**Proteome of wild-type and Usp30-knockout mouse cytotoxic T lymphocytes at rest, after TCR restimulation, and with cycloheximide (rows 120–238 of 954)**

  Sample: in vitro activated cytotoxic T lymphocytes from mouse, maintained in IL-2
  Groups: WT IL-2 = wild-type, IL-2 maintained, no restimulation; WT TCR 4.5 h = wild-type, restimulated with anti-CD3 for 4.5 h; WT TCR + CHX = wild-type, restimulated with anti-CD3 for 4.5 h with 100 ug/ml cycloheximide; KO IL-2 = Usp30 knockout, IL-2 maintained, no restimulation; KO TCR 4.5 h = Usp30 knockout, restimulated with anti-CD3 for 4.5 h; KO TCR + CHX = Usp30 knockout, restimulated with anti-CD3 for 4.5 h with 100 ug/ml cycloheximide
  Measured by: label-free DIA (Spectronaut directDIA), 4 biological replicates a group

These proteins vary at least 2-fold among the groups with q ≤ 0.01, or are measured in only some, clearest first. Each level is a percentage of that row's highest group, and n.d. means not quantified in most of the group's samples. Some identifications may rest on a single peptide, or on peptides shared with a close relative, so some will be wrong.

  Letm1	WT IL-2 = 88, WT TCR 4.5 h = 98, WT TCR + CHX = 100, KO IL-2 = 21, KO TCR 4.5 h = 21, KO TCR + CHX = 19
  Sdhc	WT IL-2 = 85, WT TCR 4.5 h = 97, WT TCR + CHX = 100, KO IL-2 = 15, KO TCR 4.5 h = 17, KO TCR + CHX = 13
  Ssbp1	WT IL-2 = 93, WT TCR 4.5 h = 98, WT TCR + CHX = 100, KO IL-2 = 22, KO TCR 4.5 h = 26, KO TCR + CHX = 23
  Cycs	WT IL-2 = 100, WT TCR 4.5 h = 93, WT TCR + CHX = 96, KO IL-2 = 20, KO TCR 4.5 h = 20, KO TCR + CHX = 18
  Noa1	WT IL-2 = 90, WT TCR 4.5 h = 100, WT TCR + CHX = 85, KO IL-2 = 36, KO TCR 4.5 h = 36, KO TCR + CHX = 3
  Mrpl37	WT IL-2 = 94, WT TCR 4.5 h = 100, WT TCR + CHX = 94, KO IL-2 = 18, KO TCR 4.5 h = 23, KO TCR + CHX = 14
  Hmox1	WT IL-2 = 21, WT TCR 4.5 h = 35, WT TCR + CHX = 9, KO IL-2 = 47, KO TCR 4.5 h = 100, KO TCR + CHX = 20
  Ptges2	WT IL-2 = 99, WT TCR 4.5 h = 91, WT TCR + CHX = 100, KO IL-2 = 5, KO TCR 4.5 h = 25, KO TCR + CHX = 20
  Mrpl30	WT IL-2 = 98, WT TCR 4.5 h = 100, WT TCR + CHX = 97, KO IL-2 = 15, KO TCR 4.5 h = 15, KO TCR + CHX = 14
  Dnajc19	WT IL-2 = 82, WT TCR 4.5 h = 100, WT TCR + CHX = 97, KO IL-2 = 22, KO TCR 4.5 h = 26, KO TCR + CHX = 13
  Acadm	WT IL-2 = 89, WT TCR 4.5 h = 94, WT TCR + CHX = 100, KO IL-2 = 22, KO TCR 4.5 h = 23, KO TCR + CHX = 22
  Cyc1	WT IL-2 = 86, WT TCR 4.5 h = 83, WT TCR + CHX = 100, KO IL-2 = 18, KO TCR 4.5 h = 19, KO TCR + CHX = 18
  Mtnd5	WT IL-2 = 71, WT TCR 4.5 h = 100, WT TCR + CHX = 61, KO IL-2 = 3, KO TCR 4.5 h = 4, KO TCR + CHX = 7
  Cs	WT IL-2 = 91, WT TCR 4.5 h = 97, WT TCR + CHX = 100, KO IL-2 = 24, KO TCR 4.5 h = 27, KO TCR + CHX = 26
  Timm50	WT IL-2 = 89, WT TCR 4.5 h = 100, WT TCR + CHX = 98, KO IL-2 = 21, KO TCR 4.5 h = 27, KO TCR + CHX = 18
  Ndufc2	WT IL-2 = 87, WT TCR 4.5 h = 100, WT TCR + CHX = 76, KO IL-2 = 11, KO TCR 4.5 h = 13, KO TCR + CHX = 8
  Mrps15	WT IL-2 = 90, WT TCR 4.5 h = 100, WT TCR + CHX = 93, KO IL-2 = 13, KO TCR 4.5 h = 16, KO TCR + CHX = 12
  Mrps22	WT IL-2 = 91, WT TCR 4.5 h = 100, WT TCR + CHX = 87, KO IL-2 = 19, KO TCR 4.5 h = 25, KO TCR + CHX = 16
  Slc25a13	WT IL-2 = 91, WT TCR 4.5 h = 97, WT TCR + CHX = 100, KO IL-2 = 23, KO TCR 4.5 h = 25, KO TCR + CHX = 25
  Acaa2	WT IL-2 = 96, WT TCR 4.5 h = 89, WT TCR + CHX = 100, KO IL-2 = 25, KO TCR 4.5 h = 27, KO TCR + CHX = 26
  Pdcd1	WT IL-2 = 13, WT TCR 4.5 h = 100, WT TCR + CHX = 12, KO IL-2 = 13, KO TCR 4.5 h = 60, KO TCR + CHX = 13
  Gatd3	WT IL-2 = 97, WT TCR 4.5 h = 98, WT TCR + CHX = 100, KO IL-2 = 23, KO TCR 4.5 h = 26, KO TCR + CHX = 25
  Mrps6	WT IL-2 = 89, WT TCR 4.5 h = 100, WT TCR + CHX = 94, KO IL-2 = 16, KO TCR 4.5 h = 25, KO TCR + CHX = 16
  Sqstm1	WT IL-2 = 27, WT TCR 4.5 h = 31, WT TCR + CHX = 19, KO IL-2 = 75, KO TCR 4.5 h = 100, KO TCR + CHX = 70
  Exog	WT IL-2 = 100, WT TCR 4.5 h = 93, WT TCR + CHX = 83, KO IL-2 = 6, KO TCR 4.5 h = 15, KO TCR + CHX = 7
  Junb	WT IL-2 = 24, WT TCR 4.5 h = 88, WT TCR + CHX = 12, KO IL-2 = 31, KO TCR 4.5 h = 100, KO TCR + CHX = 24
  Ptcd3	WT IL-2 = 93, WT TCR 4.5 h = 100, WT TCR + CHX = 97, KO IL-2 = 19, KO TCR 4.5 h = 24, KO TCR + CHX = 17
  Pdha1	WT IL-2 = 91, WT TCR 4.5 h = 97, WT TCR + CHX = 100, KO IL-2 = 26, KO TCR 4.5 h = 29, KO TCR + CHX = 28
  Ogdh	WT IL-2 = 95, WT TCR 4.5 h = 95, WT TCR + CHX = 100, KO IL-2 = 29, KO TCR 4.5 h = 34, KO TCR + CHX = 29
  Slc25a22	WT IL-2 = 82, WT TCR 4.5 h = 100, WT TCR + CHX = 91, KO IL-2 = 15, KO TCR 4.5 h = 22, KO TCR + CHX = 15
  Slc25a3	WT IL-2 = 88, WT TCR 4.5 h = 100, WT TCR + CHX = 96, KO IL-2 = 24, KO TCR 4.5 h = 31, KO TCR + CHX = 27
  Ndufa6	WT IL-2 = 90, WT TCR 4.5 h = 100, WT TCR + CHX = 90, KO IL-2 = 21, KO TCR 4.5 h = 30, KO TCR + CHX = 18
  Mrpl50	WT IL-2 = 91, WT TCR 4.5 h = 100, WT TCR + CHX = 74, KO IL-2 = 12, KO TCR 4.5 h = 23, KO TCR + CHX = 12
  Mrpl4	WT IL-2 = 94, WT TCR 4.5 h = 100, WT TCR + CHX = 94, KO IL-2 = 27, KO TCR 4.5 h = 30, KO TCR + CHX = 17
  Gfm2	WT IL-2 = 96, WT TCR 4.5 h = 100, WT TCR + CHX = 98, KO IL-2 = 24, KO TCR 4.5 h = 29, KO TCR + CHX = 20
  Afg3l2	WT IL-2 = 95, WT TCR 4.5 h = 92, WT TCR + CHX = 100, KO IL-2 = 21, KO TCR 4.5 h = 24, KO TCR + CHX = 19
  Ndufv1	WT IL-2 = 90, WT TCR 4.5 h = 100, WT TCR + CHX = 93, KO IL-2 = 29, KO TCR 4.5 h = 33, KO TCR + CHX = 25
  Fmc1	WT IL-2 = 95, WT TCR 4.5 h = 100, WT TCR + CHX = 95, KO IL-2 = n.d., KO TCR 4.5 h = 4, KO TCR + CHX = n.d.
  Pgam5	WT IL-2 = 94, WT TCR 4.5 h = 100, WT TCR + CHX = 92, KO IL-2 = 24, KO TCR 4.5 h = 26, KO TCR + CHX = 22
  Pusl1	WT IL-2 = 86, WT TCR 4.5 h = 91, WT TCR + CHX = 100, KO IL-2 = 9, KO TCR 4.5 h = 13, KO TCR + CHX = 16
  Cdkn1a	WT IL-2 = 50, WT TCR 4.5 h = 83, WT TCR + CHX = 20, KO IL-2 = 61, KO TCR 4.5 h = 100, KO TCR + CHX = 26
  Timm21	WT IL-2 = 86, WT TCR 4.5 h = 100, WT TCR + CHX = 90, KO IL-2 = 2, KO TCR 4.5 h = 5, KO TCR + CHX = 4
  Mix23	WT IL-2 = 90, WT TCR 4.5 h = 92, WT TCR + CHX = 100, KO IL-2 = 14, KO TCR 4.5 h = 17, KO TCR + CHX = 12
  Nubpl	WT IL-2 = 92, WT TCR 4.5 h = 97, WT TCR + CHX = 100, KO IL-2 = 11, KO TCR 4.5 h = 13, KO TCR + CHX = 12
  Ccl3	WT IL-2 = 2, WT TCR 4.5 h = 100, WT TCR + CHX = 2, KO IL-2 = 1, KO TCR 4.5 h = 14, KO TCR + CHX = 6
  Itk	WT IL-2 = 68, WT TCR 4.5 h = 67, WT TCR + CHX = 14, KO IL-2 = 100, KO TCR 4.5 h = 72, KO TCR + CHX = 16
  Mrpl44	WT IL-2 = 93, WT TCR 4.5 h = 100, WT TCR + CHX = 97, KO IL-2 = 20, KO TCR 4.5 h = 22, KO TCR + CHX = 18
  Dlst	WT IL-2 = 90, WT TCR 4.5 h = 97, WT TCR + CHX = 100, KO IL-2 = 24, KO TCR 4.5 h = 28, KO TCR + CHX = 25
  Sucla2	WT IL-2 = 90, WT TCR 4.5 h = 91, WT TCR + CHX = 100, KO IL-2 = 23, KO TCR 4.5 h = 28, KO TCR + CHX = 25
  Nr4a1	WT IL-2 = 6, WT TCR 4.5 h = 35, WT TCR + CHX = 6, KO IL-2 = 8, KO TCR 4.5 h = 100, KO TCR + CHX = 4
  Mrps27	WT IL-2 = 90, WT TCR 4.5 h = 100, WT TCR + CHX = 94, KO IL-2 = 15, KO TCR 4.5 h = 21, KO TCR + CHX = 18
  Sdha	WT IL-2 = 99, WT TCR 4.5 h = 99, WT TCR + CHX = 100, KO IL-2 = 28, KO TCR 4.5 h = 30, KO TCR + CHX = 26
  Tnfrsf9	WT IL-2 = 62, WT TCR 4.5 h = 100, WT TCR + CHX = 20, KO IL-2 = 56, KO TCR 4.5 h = 95, KO TCR + CHX = 18
  Mrps26	WT IL-2 = 88, WT TCR 4.5 h = 100, WT TCR + CHX = 97, KO IL-2 = 21, KO TCR 4.5 h = 30, KO TCR + CHX = 25
  Clybl	WT IL-2 = 86, WT TCR 4.5 h = 90, WT TCR + CHX = 100, KO IL-2 = 19, KO TCR 4.5 h = 16, KO TCR + CHX = 12
  Auh	WT IL-2 = 96, WT TCR 4.5 h = 97, WT TCR + CHX = 100, KO IL-2 = 17, KO TCR 4.5 h = 19, KO TCR + CHX = 11
  Ndufa4	WT IL-2 = 86, WT TCR 4.5 h = 100, WT TCR + CHX = 70, KO IL-2 = 18, KO TCR 4.5 h = 26, KO TCR + CHX = 16
  Slc25a24	WT IL-2 = 100, WT TCR 4.5 h = 94, WT TCR + CHX = 97, KO IL-2 = 25, KO TCR 4.5 h = 29, KO TCR + CHX = 28
  Mcl1	WT IL-2 = 90, WT TCR 4.5 h = 100, WT TCR + CHX = 19, KO IL-2 = 54, KO TCR 4.5 h = 79, KO TCR + CHX = 7
  Uqcrq	WT IL-2 = 82, WT TCR 4.5 h = 100, WT TCR + CHX = 90, KO IL-2 = 23, KO TCR 4.5 h = 24, KO TCR + CHX = 23
  Ifrd1	WT IL-2 = 39, WT TCR 4.5 h = 57, WT TCR + CHX = 17, KO IL-2 = 100, KO TCR 4.5 h = 78, KO TCR + CHX = 60
  Nipsnap3b	WT IL-2 = 78, WT TCR 4.5 h = 100, WT TCR + CHX = 94, KO IL-2 = 8, KO TCR 4.5 h = 13, KO TCR + CHX = 14
  Ndufb9	WT IL-2 = 90, WT TCR 4.5 h = 100, WT TCR + CHX = 95, KO IL-2 = 14, KO TCR 4.5 h = 25, KO TCR + CHX = 8
  Timm22	WT IL-2 = 92, WT TCR 4.5 h = 100, WT TCR + CHX = 99, KO IL-2 = 18, KO TCR 4.5 h = 26, KO TCR + CHX = 20
  Fdxr	WT IL-2 = 90, WT TCR 4.5 h = 97, WT TCR + CHX = 100, KO IL-2 = 21, KO TCR 4.5 h = 25, KO TCR + CHX = 21
  Pex13	WT IL-2 = 100, WT TCR 4.5 h = 56, WT TCR + CHX = 17, KO IL-2 = 3, KO TCR 4.5 h = 5, KO TCR + CHX = 4
  Hars2	WT IL-2 = 92, WT TCR 4.5 h = 100, WT TCR + CHX = 99, KO IL-2 = 12, KO TCR 4.5 h = 17, KO TCR + CHX = 9
  Mrps7	WT IL-2 = 85, WT TCR 4.5 h = 100, WT TCR + CHX = 96, KO IL-2 = 18, KO TCR 4.5 h = 19, KO TCR + CHX = 17
  Cisd1	WT IL-2 = 99, WT TCR 4.5 h = 98, WT TCR + CHX = 100, KO IL-2 = 22, KO TCR 4.5 h = 31, KO TCR + CHX = 25
  Slc25a11	WT IL-2 = 91, WT TCR 4.5 h = 93, WT TCR + CHX = 100, KO IL-2 = 25, KO TCR 4.5 h = 31, KO TCR + CHX = 29
  Cyp11a1	WT IL-2 = 92, WT TCR 4.5 h = 100, WT TCR + CHX = 85, KO IL-2 = 12, KO TCR 4.5 h = 32, KO TCR + CHX = 9
  Nmes1	WT IL-2 = 100, WT TCR 4.5 h = 94, WT TCR + CHX = 75, KO IL-2 = 17, KO TCR 4.5 h = 26, KO TCR + CHX = 9
  Sepsecs	WT IL-2 = 95, WT TCR 4.5 h = 99, WT TCR + CHX = 100, KO IL-2 = 30, KO TCR 4.5 h = 34, KO TCR + CHX = 30
  Pclaf	WT IL-2 = 100, WT TCR 4.5 h = 81, WT TCR + CHX = 16, KO IL-2 = 64, KO TCR 4.5 h = 53, KO TCR + CHX = 6
  Ndufb11	WT IL-2 = 93, WT TCR 4.5 h = 100, WT TCR + CHX = 83, KO IL-2 = 17, KO TCR 4.5 h = 17, KO TCR + CHX = 15
  Ndufb1	WT IL-2 = 81, WT TCR 4.5 h = 100, WT TCR + CHX = 75, KO IL-2 = 7, KO TCR 4.5 h = 19, KO TCR + CHX = 2
  Hspd1	WT IL-2 = 88, WT TCR 4.5 h = 100, WT TCR + CHX = 98, KO IL-2 = 28, KO TCR 4.5 h = 38, KO TCR + CHX = 30
  Fam136a	WT IL-2 = 99, WT TCR 4.5 h = 100, WT TCR + CHX = 98, KO IL-2 = 26, KO TCR 4.5 h = 30, KO TCR + CHX = 25
  Mrpl47	WT IL-2 = 89, WT TCR 4.5 h = 100, WT TCR + CHX = 91, KO IL-2 = 21, KO TCR 4.5 h = 22, KO TCR + CHX = 13
  Ndufaf4	WT IL-2 = 90, WT TCR 4.5 h = 100, WT TCR + CHX = 85, KO IL-2 = 18, KO TCR 4.5 h = 25, KO TCR + CHX = 10
  Etfa	WT IL-2 = 88, WT TCR 4.5 h = 90, WT TCR + CHX = 100, KO IL-2 = 33, KO TCR 4.5 h = 37, KO TCR + CHX = 33
  Pdp1	WT IL-2 = 100, WT TCR 4.5 h = 89, WT TCR + CHX = 93, KO IL-2 = 9, KO TCR 4.5 h = 16, KO TCR + CHX = 6
  Nfs1	WT IL-2 = 95, WT TCR 4.5 h = 99, WT TCR + CHX = 100, KO IL-2 = 18, KO TCR 4.5 h = 34, KO TCR + CHX = 19
  Ndufs6	WT IL-2 = 82, WT TCR 4.5 h = 100, WT TCR + CHX = 81, KO IL-2 = 20, KO TCR 4.5 h = 22, KO TCR + CHX = 7
  Tomm7	WT IL-2 = 93, WT TCR 4.5 h = 98, WT TCR + CHX = 100, KO IL-2 = 8, KO TCR 4.5 h = 18, KO TCR + CHX = 8
  Acp6	WT IL-2 = 96, WT TCR 4.5 h = 93, WT TCR + CHX = 100, KO IL-2 = 7, KO TCR 4.5 h = 22, KO TCR + CHX = 14
  Chchd6	WT IL-2 = 89, WT TCR 4.5 h = 96, WT TCR + CHX = 100, KO IL-2 = 9, KO TCR 4.5 h = 9, KO TCR + CHX = 7
  Ndufv2	WT IL-2 = 94, WT TCR 4.5 h = 100, WT TCR + CHX = 91, KO IL-2 = 24, KO TCR 4.5 h = 31, KO TCR + CHX = 21
  Sfxn1	WT IL-2 = 87, WT TCR 4.5 h = 92, WT TCR + CHX = 100, KO IL-2 = 22, KO TCR 4.5 h = 27, KO TCR + CHX = 24
  Crabp2	WT IL-2 = 6, WT TCR 4.5 h = 100, WT TCR + CHX = 9, KO IL-2 = 27, KO TCR 4.5 h = 83, KO TCR + CHX = 34
  Ak4	WT IL-2 = 88, WT TCR 4.5 h = 98, WT TCR + CHX = 100, KO IL-2 = 19, KO TCR 4.5 h = 17, KO TCR + CHX = 20
  Hsd17b8	WT IL-2 = 92, WT TCR 4.5 h = 93, WT TCR + CHX = 100, KO IL-2 = 20, KO TCR 4.5 h = 23, KO TCR + CHX = 19
  Etfdh	WT IL-2 = 100, WT TCR 4.5 h = 98, WT TCR + CHX = 98, KO IL-2 = 22, KO TCR 4.5 h = 32, KO TCR + CHX = 23
  Pdk3	WT IL-2 = 87, WT TCR 4.5 h = 91, WT TCR + CHX = 100, KO IL-2 = 22, KO TCR 4.5 h = 24, KO TCR + CHX = 24
  Chchd5	WT IL-2 = 90, WT TCR 4.5 h = 100, WT TCR + CHX = 55, KO IL-2 = 26, KO TCR 4.5 h = 8, KO TCR + CHX = 2
  Immt	WT IL-2 = 90, WT TCR 4.5 h = 94, WT TCR + CHX = 100, KO IL-2 = 28, KO TCR 4.5 h = 34, KO TCR + CHX = 31
  Gpam	WT IL-2 = 93, WT TCR 4.5 h = 100, WT TCR + CHX = 78, KO IL-2 = 12, KO TCR 4.5 h = 26, KO TCR + CHX = 10
  Acads	WT IL-2 = 93, WT TCR 4.5 h = 93, WT TCR + CHX = 100, KO IL-2 = 29, KO TCR 4.5 h = 34, KO TCR + CHX = 32
  Gem	WT IL-2 = 47, WT TCR 4.5 h = 100, WT TCR + CHX = 25, KO IL-2 = 22, KO TCR 4.5 h = 77, KO TCR + CHX = 15
  Spin4	WT IL-2 = 10, WT TCR 4.5 h = 72, WT TCR + CHX = 9, KO IL-2 = 15, KO TCR 4.5 h = 100, KO TCR + CHX = 10
  Gzmf	WT IL-2 = 24, WT TCR 4.5 h = 17, WT TCR + CHX = 8, KO IL-2 = 71, KO TCR 4.5 h = 100, KO TCR + CHX = 62
  Glud1	WT IL-2 = 89, WT TCR 4.5 h = 91, WT TCR + CHX = 100, KO IL-2 = 30, KO TCR 4.5 h = 35, KO TCR + CHX = 31
  Sdhaf2	WT IL-2 = 90, WT TCR 4.5 h = 100, WT TCR + CHX = 57, KO IL-2 = 18, KO TCR 4.5 h = 21, KO TCR + CHX = 10
  Mrps28	WT IL-2 = 89, WT TCR 4.5 h = 100, WT TCR + CHX = 96, KO IL-2 = 28, KO TCR 4.5 h = 35, KO TCR + CHX = 20
  Vars2	WT IL-2 = 92, WT TCR 4.5 h = 89, WT TCR + CHX = 100, KO IL-2 = 18, KO TCR 4.5 h = 11, KO TCR + CHX = 5
  Uqcrc2	WT IL-2 = 92, WT TCR 4.5 h = 100, WT TCR + CHX = 93, KO IL-2 = 32, KO TCR 4.5 h = 41, KO TCR + CHX = 30
  Tmem11	WT IL-2 = 88, WT TCR 4.5 h = 100, WT TCR + CHX = 97, KO IL-2 = 23, KO TCR 4.5 h = 38, KO TCR + CHX = 29
  Cytip	WT IL-2 = 80, WT TCR 4.5 h = 34, WT TCR + CHX = 18, KO IL-2 = 100, KO TCR 4.5 h = 39, KO TCR + CHX = 11
  Aldh18a1	WT IL-2 = 94, WT TCR 4.5 h = 100, WT TCR + CHX = 100, KO IL-2 = 33, KO TCR 4.5 h = 40, KO TCR + CHX = 34
  Acat1	WT IL-2 = 92, WT TCR 4.5 h = 91, WT TCR + CHX = 100, KO IL-2 = 30, KO TCR 4.5 h = 33, KO TCR + CHX = 31
  Apoo	WT IL-2 = 99, WT TCR 4.5 h = 100, WT TCR + CHX = 86, KO IL-2 = 23, KO TCR 4.5 h = 27, KO TCR + CHX = 26
  Idh3a	WT IL-2 = 93, WT TCR 4.5 h = 97, WT TCR + CHX = 100, KO IL-2 = 23, KO TCR 4.5 h = 32, KO TCR + CHX = 27
  Ctsw	WT IL-2 = 100, WT TCR 4.5 h = 68, WT TCR + CHX = 45, KO IL-2 = 46, KO TCR 4.5 h = 33, KO TCR + CHX = 17
  Ndufs5	WT IL-2 = 84, WT TCR 4.5 h = 100, WT TCR + CHX = 88, KO IL-2 = 23, KO TCR 4.5 h = 31, KO TCR + CHX = 24
  Ndufs8	WT IL-2 = 96, WT TCR 4.5 h = 100, WT TCR + CHX = 75, KO IL-2 = 37, KO TCR 4.5 h = 40, KO TCR + CHX = 16
  Slc25a1	WT IL-2 = 87, WT TCR 4.5 h = 94, WT TCR + CHX = 100, KO IL-2 = 17, KO TCR 4.5 h = 18, KO TCR + CHX = 15
  Mrpl20	WT IL-2 = 91, WT TCR 4.5 h = 100, WT TCR + CHX = 83, KO IL-2 = 17, KO TCR 4.5 h = 24, KO TCR + CHX = 16
  Mrpl28	WT IL-2 = 97, WT TCR 4.5 h = 100, WT TCR + CHX = 89, KO IL-2 = 9, KO TCR 4.5 h = 17, KO TCR + CHX = 15
  Mrps31	WT IL-2 = 85, WT TCR 4.5 h = 100, WT TCR + CHX = 94, KO IL-2 = 16, KO TCR 4.5 h = 24, KO TCR + CHX = 13